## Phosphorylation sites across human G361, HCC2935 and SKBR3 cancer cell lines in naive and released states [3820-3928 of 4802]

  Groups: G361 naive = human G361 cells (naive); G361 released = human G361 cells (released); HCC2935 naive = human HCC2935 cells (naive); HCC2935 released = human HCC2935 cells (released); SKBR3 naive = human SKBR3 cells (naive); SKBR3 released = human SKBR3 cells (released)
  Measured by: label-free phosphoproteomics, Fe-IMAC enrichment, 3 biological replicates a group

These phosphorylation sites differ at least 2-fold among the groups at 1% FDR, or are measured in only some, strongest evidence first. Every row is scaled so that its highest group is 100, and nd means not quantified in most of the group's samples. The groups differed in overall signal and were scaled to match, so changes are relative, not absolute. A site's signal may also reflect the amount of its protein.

  SRRM1 S465 Serine/arginine repetitive matrix protein 1 [Q8IYB3] [G361 naive = 76, G361 released = 100, HCC2935 naive = 44, HCC2935 released = 38, SKBR3 naive = 88, SKBR3 released = 74]
  HIRIP3 T84 HIRA-interacting protein 3 [Q9BW71] [G361 naive = 83, G361 released = 58, HCC2935 naive = 100, HCC2935 released = 94, SKBR3 naive = 46, SKBR3 released = 56]
  RPUSD2 S68 Pseudouridylate synthase RPUSD2 [Q8IZ73] [G361 naive = 86, G361 released = 100, HCC2935 naive = 52, HCC2935 released = 58, SKBR3 naive = 40, SKBR3 released = 52]
  PHKA2 S729 Phosphorylase b kinase regulatory subunit alpha, liver isoform [P46019] [G361 naive = nd, G361 released = nd, HCC2935 naive = nd, HCC2935 released = nd, SKBR3 naive = 47, SKBR3 released = 100]
  PPP1R37 S561 Protein phosphatase 1 regulatory subunit 37 [O75864] [G361 naive = 49, G361 released = 47, HCC2935 naive = 88, HCC2935 released = 100, SKBR3 naive = 70, SKBR3 released = nd]
  BLTP1 S1355 Bridge-like lipid transfer protein family member 1 [Q2LD37] [G361 naive = 100, G361 released = 99, HCC2935 naive = 41, HCC2935 released = 59, SKBR3 naive = 56, SKBR3 released = 39]
  ZBTB21 S411 Zinc finger and BTB domain-containing protein 21 [Q9ULJ3] [G361 naive = 49, G361 released = 49, HCC2935 naive = 49, HCC2935 released = 43, SKBR3 naive = 100, SKBR3 released = 77]
  NHSL3 T593 NHS-like protein 3 [Q9P206] [G361 naive = nd, G361 released = nd, HCC2935 naive = 46, HCC2935 released = 42, SKBR3 naive = 100, SKBR3 released = 54]
  LAS1L S560 Ribosomal biogenesis protein LAS1L [Q9Y4W2] [G361 naive = 83, G361 released = 100, HCC2935 naive = 45, HCC2935 released = nd, SKBR3 naive = 42, SKBR3 released = 50]
  TJP3 S319 Tight junction protein ZO-3 [O95049] [G361 naive = nd, G361 released = nd, HCC2935 naive = 75, HCC2935 released = 100, SKBR3 naive = 34, SKBR3 released = 37]
  NFXL1 S835 NF-X1-type zinc finger protein NFXL1 [Q6ZNB6] [G361 naive = 36, G361 released = 47, HCC2935 naive = nd, HCC2935 released = nd, SKBR3 naive = 67, SKBR3 released = 100]
  TRA2A S236 Transformer-2 protein homolog alpha [Q13595] [G361 naive = 42, G361 released = 60, HCC2935 naive = 76, HCC2935 released = 66, SKBR3 naive = 73, SKBR3 released = 100]
  SLC16A2 T80 Monocarboxylate transporter 8 [P36021] [G361 naive = nd, G361 released = nd, HCC2935 naive = 97, HCC2935 released = 100, SKBR3 naive = 51, SKBR3 released = 56]
  MIER1 S488 Mesoderm induction early response protein 1 [Q8N108] [G361 naive = 100, G361 released = 71, HCC2935 naive = nd, HCC2935 released = nd, SKBR3 naive = 54, SKBR3 released = 45]
  TFAP2C S434 Transcription factor AP-2 gamma [Q92754] [G361 naive = nd, G361 released = nd, HCC2935 naive = nd, HCC2935 released = nd, SKBR3 naive = 49, SKBR3 released = 100]
  WDR46 S41 WD repeat-containing protein 46 [O15213] [G361 naive = 54, G361 released = 47, HCC2935 naive = 57, HCC2935 released = 49, SKBR3 naive = 100, SKBR3 released = 94]
  SLC16A2 S8 Monocarboxylate transporter 8 [P36021] [G361 naive = nd, G361 released = nd, HCC2935 naive = 33, HCC2935 released = 41, SKBR3 naive = 100, SKBR3 released = 77]
  PDE4D S752 3',5'-cyclic-AMP phosphodiesterase 4D [Q08499] [G361 naive = nd, G361 released = nd, HCC2935 naive = 28, HCC2935 released = nd, SKBR3 naive = 100, SKBR3 released = 44]
  PPP1R12C S407 Protein phosphatase 1 regulatory subunit 12C [Q9BZL4] [G361 naive = 45, G361 released = 45, HCC2935 naive = 46, HCC2935 released = 44, SKBR3 naive = 100, SKBR3 released = 53]
  LATS1 T246 Serine/threonine-protein kinase LATS1 [O95835] [G361 naive = 50, G361 released = 51, HCC2935 naive = 46, HCC2935 released = 53, SKBR3 naive = 100, SKBR3 released = 98]
  PTPN1 S352 Tyrosine-protein phosphatase non-receptor type 1 [P18031] [G361 naive = 45, G361 released = 43, HCC2935 naive = 47, HCC2935 released = 43, SKBR3 naive = 100, SKBR3 released = 94]
  INAVA S605 Innate immunity activator protein [Q3KP66] [G361 naive = nd, G361 released = nd, HCC2935 naive = 33, HCC2935 released = 97, SKBR3 naive = 99, SKBR3 released = 100]
  ATRX S1527 Transcriptional regulator ATRX [P46100] [G361 naive = 37, G361 released = nd, HCC2935 naive = 62, HCC2935 released = 38, SKBR3 naive = 83, SKBR3 released = 100]
  TP53BP1 S1673 TP53-binding protein 1 [Q12888] [G361 naive = nd, G361 released = nd, HCC2935 naive = 70, HCC2935 released = 100, SKBR3 naive = 47, SKBR3 released = 41]
  PARN T631 Poly(A)-specific ribonuclease PARN [O95453] [G361 naive = 81, G361 released = nd, HCC2935 naive = 100, HCC2935 released = 77, SKBR3 naive = 39, SKBR3 released = 51]
  CDC42BPA S1719 Serine/threonine-protein kinase MRCK alpha [Q5VT25] [G361 naive = nd, G361 released = nd, HCC2935 naive = 48, HCC2935 released = nd, SKBR3 naive = 100, SKBR3 released = 92]
  MIDEAS T893 Mitotic deacetylase-associated SANT domain protein [Q6PJG2] [G361 naive = 43, G361 released = 38, HCC2935 naive = 63, HCC2935 released = 67, SKBR3 naive = 100, SKBR3 released = nd]
  PHLDB1 S971 Pleckstrin homology-like domain family B member 1 [Q86UU1] [G361 naive = 54, G361 released = 47, HCC2935 naive = 69, HCC2935 released = 100, SKBR3 naive = nd, SKBR3 released = nd]
  UPF1 S1127 Regulator of nonsense transcripts 1 [Q92900] [G361 naive = 100, G361 released = 91, HCC2935 naive = 54, HCC2935 released = 45, SKBR3 naive = 75, SKBR3 released = 75]
  PHF14 S530 PHD finger protein 14 [O94880] [G361 naive = 100, G361 released = 99, HCC2935 naive = 45, HCC2935 released = 45, SKBR3 naive = 61, SKBR3 released = 86]
  GLCCI1 S105 Glucocorticoid-induced transcript 1 protein [Q86VQ1] [G361 naive = nd, G361 released = nd, HCC2935 naive = 40, HCC2935 released = nd, SKBR3 naive = 100, SKBR3 released = nd]
  DIP2A/DIP2B T279 Disco-interacting protein 2 homolog A [Q14689] [G361 naive = 98, G361 released = 100, HCC2935 naive = 40, HCC2935 released = 48, SKBR3 naive = 54, SKBR3 released = 60]
  TMEM245 T36 Transmembrane protein 245 [Q9H330] [G361 naive = nd, G361 released = nd, HCC2935 naive = 100, HCC2935 released = 80, SKBR3 naive = 49, SKBR3 released = 42]
  TBC1D4 S341 TBC1 domain family member 4 [O60343] [G361 naive = 100, G361 released = 73, HCC2935 naive = 56, HCC2935 released = 45, SKBR3 naive = 92, SKBR3 released = 53]
  EIF4G3 S240 Eukaryotic translation initiation factor 4 gamma 3 [O43432] [G361 naive = 92, G361 released = 100, HCC2935 naive = nd, HCC2935 released = nd, SKBR3 naive = 43, SKBR3 released = nd]
  SLTM S1002 SAFB-like transcription modulator [Q9NWH9] [G361 naive = 100, G361 released = 87, HCC2935 naive = 56, HCC2935 released = 40, SKBR3 naive = 62, SKBR3 released = 40]
  RB1 S811 Retinoblastoma-associated protein [P06400] [G361 naive = 44, G361 released = 63, HCC2935 naive = 94, HCC2935 released = 76, SKBR3 naive = 74, SKBR3 released = 100]
  TCOF1 S1228 Treacle protein [Q13428] [G361 naive = 74, G361 released = 62, HCC2935 naive = 49, HCC2935 released = 49, SKBR3 naive = 96, SKBR3 released = 100]
  ARK2N S66 Protein ARK2N [Q96B23] [G361 naive = 100, G361 released = 76, HCC2935 naive = 53, HCC2935 released = 40, SKBR3 naive = 51, SKBR3 released = 40]
  UBR5 S1549 E3 ubiquitin-protein ligase UBR5 [O95071] [G361 naive = 93, G361 released = 100, HCC2935 naive = 46, HCC2935 released = 49, SKBR3 naive = 50, SKBR3 released = 45]
  TOP2A S1247 DNA topoisomerase 2-alpha [P11388] [G361 naive = 100, G361 released = 64, HCC2935 naive = 54, HCC2935 released = 42, SKBR3 naive = 91, SKBR3 released = 83]
  NEBL S953 Nebulette [O76041] [G361 naive = nd, G361 released = nd, HCC2935 naive = 57, HCC2935 released = 46, SKBR3 naive = 100, SKBR3 released = 55]
  LATS2 S380 Serine/threonine-protein kinase LATS2 [Q9NRM7] [G361 naive = 100, G361 released = 83, HCC2935 naive = 44, HCC2935 released = 43, SKBR3 naive = nd, SKBR3 released = 71]
  PEAK1 S1250 Inactive tyrosine-protein kinase PEAK1 [Q9H792] [G361 naive = 100, G361 released = 92, HCC2935 naive = nd, HCC2935 released = 45, SKBR3 naive = nd, SKBR3 released = nd]
  CCNT2 S549 Cyclin-T2 [O60583] [G361 naive = 92, G361 released = 100, HCC2935 naive = nd, HCC2935 released = 61, SKBR3 naive = nd, SKBR3 released = 45]
  RPTOR S859 Regulatory-associated protein of mTOR [Q8N122] [G361 naive = 48, G361 released = nd, HCC2935 naive = nd, HCC2935 released = 40, SKBR3 naive = 86, SKBR3 released = 100]
  RNF20 S138 E3 ubiquitin-protein ligase BRE1A [Q5VTR2] [G361 naive = 68, G361 released = 55, HCC2935 naive = 100, HCC2935 released = 84, SKBR3 naive = 43, SKBR3 released = 56]
  RNF213 S1258 E3 ubiquitin-protein ligase RNF213 [Q63HN8] [G361 naive = 59, G361 released = 42, HCC2935 naive = 51, HCC2935 released = 60, SKBR3 naive = 99, SKBR3 released = 100]
  MDC1 S780 Mediator of DNA damage checkpoint protein 1 [Q14676] [G361 naive = 98, G361 released = 93, HCC2935 naive = 61, HCC2935 released = 45, SKBR3 naive = 80, SKBR3 released = 100]
  IRF2BP1 T377 Interferon regulatory factor 2-binding protein 1 [Q8IU81] [G361 naive = nd, G361 released = nd, HCC2935 naive = 100, HCC2935 released = 75, SKBR3 naive = 48, SKBR3 released = 60]
  OFD1 S774 Centriole and centriolar satellite protein OFD1 [O75665] [G361 naive = nd, G361 released = 39, HCC2935 naive = nd, HCC2935 released = nd, SKBR3 naive = 100, SKBR3 released = 83]
  PRP4K S93 Serine/threonine-protein kinase PRP4 homolog [Q13523] [G361 naive = 69, G361 released = 60, HCC2935 naive = 100, HCC2935 released = 100, SKBR3 naive = 48, SKBR3 released = 80]
  MYO18A S2036 Unconventional myosin-XVIIIa [Q92614] [G361 naive = nd, G361 released = nd, HCC2935 naive = 49, HCC2935 released = 42, SKBR3 naive = nd, SKBR3 released = 100]
  ARFGEF3 S2097 Brefeldin A-inhibited guanine nucleotide-exchange protein 3 [Q5TH69] [G361 naive = nd, G361 released = nd, HCC2935 naive = 50, HCC2935 released = 32, SKBR3 naive = 100, SKBR3 released = 77]
  ZNF280C S80 Zinc finger protein 280C [Q8ND82] [G361 naive = 100, G361 released = 100, HCC2935 naive = 42, HCC2935 released = nd, SKBR3 naive = nd, SKBR3 released = nd]
  FGD4 S702 FYVE, RhoGEF and PH domain-containing protein 4 [Q96M96] [G361 naive = 100, G361 released = 77, HCC2935 naive = 44, HCC2935 released = nd, SKBR3 naive = 53, SKBR3 released = nd]
  TJP2 T455 Tight junction protein 2 [Q9UDY2] [G361 naive = nd, G361 released = nd, HCC2935 naive = 100, HCC2935 released = 93, SKBR3 naive = 51, SKBR3 released = 46]
  NUP210 T1844 Nuclear pore membrane glycoprotein 210 [Q8TEM1] [G361 naive = 100, G361 released = 57, HCC2935 naive = 42, HCC2935 released = 50, SKBR3 naive = 66, SKBR3 released = 70]
  SPECC1 S241 Cytospin-B [Q5M775] [G361 naive = nd, G361 released = nd, HCC2935 naive = 100, HCC2935 released = 98, SKBR3 naive = nd, SKBR3 released = 43]
  DDX39A T171 ATP-dependent RNA helicase DDX39A [O00148] [G361 naive = 58, G361 released = 39, HCC2935 naive = nd, HCC2935 released = nd, SKBR3 naive = 58, SKBR3 released = 100]
  CRYBG3 T1895 Very large A-kinase anchor protein [Q68DQ2] [G361 naive = 42, G361 released = 49, HCC2935 naive = 100, HCC2935 released = 81, SKBR3 naive = nd, SKBR3 released = nd]
  CDK18 S98 Cyclin-dependent kinase 18 [Q07002] [G361 naive = 100, G361 released = 79, HCC2935 naive = 42, HCC2935 released = 56, SKBR3 naive = 70, SKBR3 released = 80]
  TP53BP1 S993 TP53-binding protein 1 [Q12888] [G361 naive = nd, G361 released = 39, HCC2935 naive = nd, HCC2935 released = nd, SKBR3 naive = 100, SKBR3 released = 89]
  ARHGAP5 S1218 Rho GTPase-activating protein 5 [Q13017] [G361 naive = 48, G361 released = 44, HCC2935 naive = 70, HCC2935 released = 100, SKBR3 naive = 45, SKBR3 released = 47]
  MORC2 S615 ATPase MORC2 [Q9Y6X9] [G361 naive = 51, G361 released = 48, HCC2935 naive = 70, HCC2935 released = 91, SKBR3 naive = 76, SKBR3 released = 100]
  GTPBP4 S558 GTP-binding protein 4 [Q9BZE4] [G361 naive = 100, G361 released = 80, HCC2935 naive = nd, HCC2935 released = nd, SKBR3 naive = 43, SKBR3 released = 43]
  TC2N S174 Tandem C2 domains nuclear protein [Q8N9U0] [G361 naive = nd, G361 released = nd, HCC2935 naive = 100, HCC2935 released = 82, SKBR3 naive = 45, SKBR3 released = 62]
  TRPS1 S892 Zinc finger transcription factor Trps1 [Q9UHF7] [G361 naive = nd, G361 released = nd, HCC2935 naive = nd, HCC2935 released = nd, SKBR3 naive = 37, SKBR3 released = 100]
  VDAC1 S104 Non-selective voltage-gated ion channel VDAC1 [P21796] [G361 naive = 94, G361 released = 100, HCC2935 naive = 46, HCC2935 released = 53, SKBR3 naive = 50, SKBR3 released = 58]
  MARCKSL1 S22 MARCKS-related protein [P49006] [G361 naive = 100, G361 released = 96, HCC2935 naive = 92, HCC2935 released = 49, SKBR3 naive = 48, SKBR3 released = 51]
  EIF4ENIF1 S951 Eukaryotic translation initiation factor 4E transporter [Q9NRA8] [G361 naive = 47, G361 released = 59, HCC2935 naive = 82, HCC2935 released = 100, SKBR3 naive = 52, SKBR3 released = 50]
  AKAP13 S1507 A-kinase anchor protein 13 [Q12802] [G361 naive = 41, G361 released = nd, HCC2935 naive = 78, HCC2935 released = 76, SKBR3 naive = 100, SKBR3 released = nd]
  RALGAPA2 S696 Ral GTPase-activating protein subunit alpha-2 [Q2PPJ7] [G361 naive = 91, G361 released = 100, HCC2935 naive = 73, HCC2935 released = 84, SKBR3 naive = 72, SKBR3 released = 40]
  CUL3 S737 Cullin-3 [Q13618] [G361 naive = 75, G361 released = nd, HCC2935 naive = 100, HCC2935 released = nd, SKBR3 naive = 40, SKBR3 released = 40]
  HMGN1 S8 Non-histone chromosomal protein HMG-14 [P05114] [G361 naive = 41, G361 released = 53, HCC2935 naive = 94, HCC2935 released = nd, SKBR3 naive = 92, SKBR3 released = 100]
  MDC1 S299 Mediator of DNA damage checkpoint protein 1 [Q14676] [G361 naive = nd, G361 released = nd, HCC2935 naive = 29, HCC2935 released = nd, SKBR3 naive = 100, SKBR3 released = 77]
  NASP S421 Nuclear autoantigenic sperm protein [P49321] [G361 naive = nd, G361 released = nd, HCC2935 naive = 86, HCC2935 released = 100, SKBR3 naive = nd, SKBR3 released = 32]
  PRRC2C S878 Protein PRRC2C [Q9Y520] [G361 naive = 61, G361 released = 42, HCC2935 naive = 40, HCC2935 released = nd, SKBR3 naive = 73, SKBR3 released = 100]
  ATRX S1348 and/or S1352 Transcriptional regulator ATRX [P46100] [G361 naive = 65, G361 released = 64, HCC2935 naive = 100, HCC2935 released = 84, SKBR3 naive = 54, SKBR3 released = 47]
  RAPGEF1 S360 Rap guanine nucleotide exchange factor 1 [Q13905] [G361 naive = 100, G361 released = 80, HCC2935 naive = 62, HCC2935 released = 78, SKBR3 naive = 44, SKBR3 released = 66]
  WASHC2A S539 WASH complex subunit 2A [Q641Q2] [G361 naive = 100, G361 released = 76, HCC2935 naive = nd, HCC2935 released = nd, SKBR3 naive = 25, SKBR3 released = nd]
  SRSF2 S206 Serine/arginine-rich splicing factor 2 [Q01130] [G361 naive = 91, G361 released = 100, HCC2935 naive = 47, HCC2935 released = 55, SKBR3 naive = 49, SKBR3 released = 57]
  IQSEC1 S417 IQ motif and SEC7 domain-containing protein 1 [Q6DN90] [G361 naive = nd, G361 released = 100, HCC2935 naive = 38, HCC2935 released = nd, SKBR3 naive = nd, SKBR3 released = nd]
  CRYBG1 S540 Beta/gamma crystallin domain-containing protein 1 [Q9Y4K1] [G361 naive = nd, G361 released = nd, HCC2935 naive = 100, HCC2935 released = 87, SKBR3 naive = 39, SKBR3 released = 16]
  EXPH5 S1753 Exophilin-5 [Q8NEV8] [G361 naive = nd, G361 released = nd, HCC2935 naive = 100, HCC2935 released = nd, SKBR3 naive = 45, SKBR3 released = 78]
  ERBIN Y1104 Erbin [Q96RT1] [G361 naive = nd, G361 released = nd, HCC2935 naive = nd, HCC2935 released = nd, SKBR3 naive = 100, SKBR3 released = 50]
  ZMYND8 S756 MYND-type zinc finger-containing chromatin reader ZMYND8 [Q9ULU4] [G361 naive = 100, G361 released = 72, HCC2935 naive = 43, HCC2935 released = 58, SKBR3 naive = 47, SKBR3 released = 53]
  EPN1 S5 Epsin-1 [Q9Y6I3] [G361 naive = 26, G361 released = nd, HCC2935 naive = 61, HCC2935 released = 100, SKBR3 naive = 58, SKBR3 released = nd]
  NDE1 S306 Nuclear distribution protein nudE homolog 1 [Q9NXR1] [G361 naive = 42, G361 released = 53, HCC2935 naive = nd, HCC2935 released = 100, SKBR3 naive = nd, SKBR3 released = nd]
  DOCK11 S440 Dedicator of cytokinesis protein 11 [Q5JSL3] [G361 naive = nd, G361 released = 42, HCC2935 naive = 100, HCC2935 released = nd, SKBR3 naive = 90, SKBR3 released = 77]
  TCF7L1 S171 Transcription factor 7-like 1 [Q9HCS4] [G361 naive = nd, G361 released = nd, HCC2935 naive = 39, HCC2935 released = 100, SKBR3 naive = nd, SKBR3 released = nd]
  RAB11FIP1 S545 Rab11 family-interacting protein 1 [Q6WKZ4] [G361 naive = nd, G361 released = nd, HCC2935 naive = 98, HCC2935 released = 100, SKBR3 naive = 55, SKBR3 released = 65]
  ZMYND8 S668 MYND-type zinc finger-containing chromatin reader ZMYND8 [Q9ULU4] [G361 naive = 100, G361 released = 78, HCC2935 naive = 52, HCC2935 released = 42, SKBR3 naive = 57, SKBR3 released = 51]
  RPGR S518 X-linked retinitis pigmentosa GTPase regulator [Q92834] [G361 naive = 100, G361 released = 88, HCC2935 naive = 57, HCC2935 released = 51, SKBR3 naive = 44, SKBR3 released = 65]
  PHF3 S1133 PHD finger protein 3 [Q92576] [G361 naive = 95, G361 released = 100, HCC2935 naive = 47, HCC2935 released = nd, SKBR3 naive = 70, SKBR3 released = 56]
  MTMR2 S630 Phosphatidylinositol-3,5-bisphosphate 3-phosphatase MTMR2 [Q13614] [G361 naive = 48, G361 released = 46, HCC2935 naive = 64, HCC2935 released = nd, SKBR3 naive = 79, SKBR3 released = 100]
  MCM7 S121 DNA replication licensing factor MCM7 [P33993] [G361 naive = 51, G361 released = 44, HCC2935 naive = 75, HCC2935 released = 100, SKBR3 naive = 45, SKBR3 released = nd]
  SEPTIN9 S332 Septin-9 [Q9UHD8] [G361 naive = 41, G361 released = 48, HCC2935 naive = 100, HCC2935 released = 46, SKBR3 naive = 83, SKBR3 released = 100]
  TP53BP1 S1028 TP53-binding protein 1 [Q12888] [G361 naive = 86, G361 released = 100, HCC2935 naive = 80, HCC2935 released = 88, SKBR3 naive = 52, SKBR3 released = 46]
  HCFC1 S6 Host cell factor 1 [P51610] [G361 naive = 90, G361 released = 100, HCC2935 naive = 56, HCC2935 released = 46, SKBR3 naive = 44, SKBR3 released = 53]
  TCP1 S544 T-complex protein 1 subunit alpha [P17987] [G361 naive = 100, G361 released = 77, HCC2935 naive = nd, HCC2935 released = 39, SKBR3 naive = 74, SKBR3 released = 72]
  CLASP1 S649 CLIP-associating protein 1 [Q7Z460] [G361 naive = nd, G361 released = 60, HCC2935 naive = nd, HCC2935 released = 40, SKBR3 naive = 65, SKBR3 released = 100]
  KMT2B S861 Histone-lysine N-methyltransferase 2B [Q9UMN6] [G361 naive = 100, G361 released = 90, HCC2935 naive = 47, HCC2935 released = 43, SKBR3 naive = 54, SKBR3 released = 64]
  ATXN2L S306 Ataxin-2-like protein [Q8WWM7] [G361 naive = 57, G361 released = 50, HCC2935 naive = 100, HCC2935 released = 92, SKBR3 naive = 73, SKBR3 released = 82]
  RSF1 S622 Remodeling and spacing factor 1 [Q96T23] [G361 naive = 100, G361 released = nd, HCC2935 naive = nd, HCC2935 released = 28, SKBR3 naive = nd, SKBR3 released = nd]
  UNC13B S254 Protein unc-13 homolog B [O14795] [G361 naive = 44, G361 released = 61, HCC2935 naive = 90, HCC2935 released = 100, SKBR3 naive = 42, SKBR3 released = nd]
  RBMX/RBMXL1 S249 RNA-binding motif protein, X chromosome [P38159] [G361 naive = 84, G361 released = 100, HCC2935 naive = 36, HCC2935 released = nd, SKBR3 naive = 44, SKBR3 released = nd]
  HSPA4 S76 Heat shock 70 kDa protein 4 [P34932] [G361 naive = 99, G361 released = 100, HCC2935 naive = nd, HCC2935 released = nd, SKBR3 naive = 47, SKBR3 released = 58]
  ATXN2 S784 Ataxin-2 [Q99700] [G361 naive = 52, G361 released = 40, HCC2935 naive = 49, HCC2935 released = 47, SKBR3 naive = 100, SKBR3 released = 71]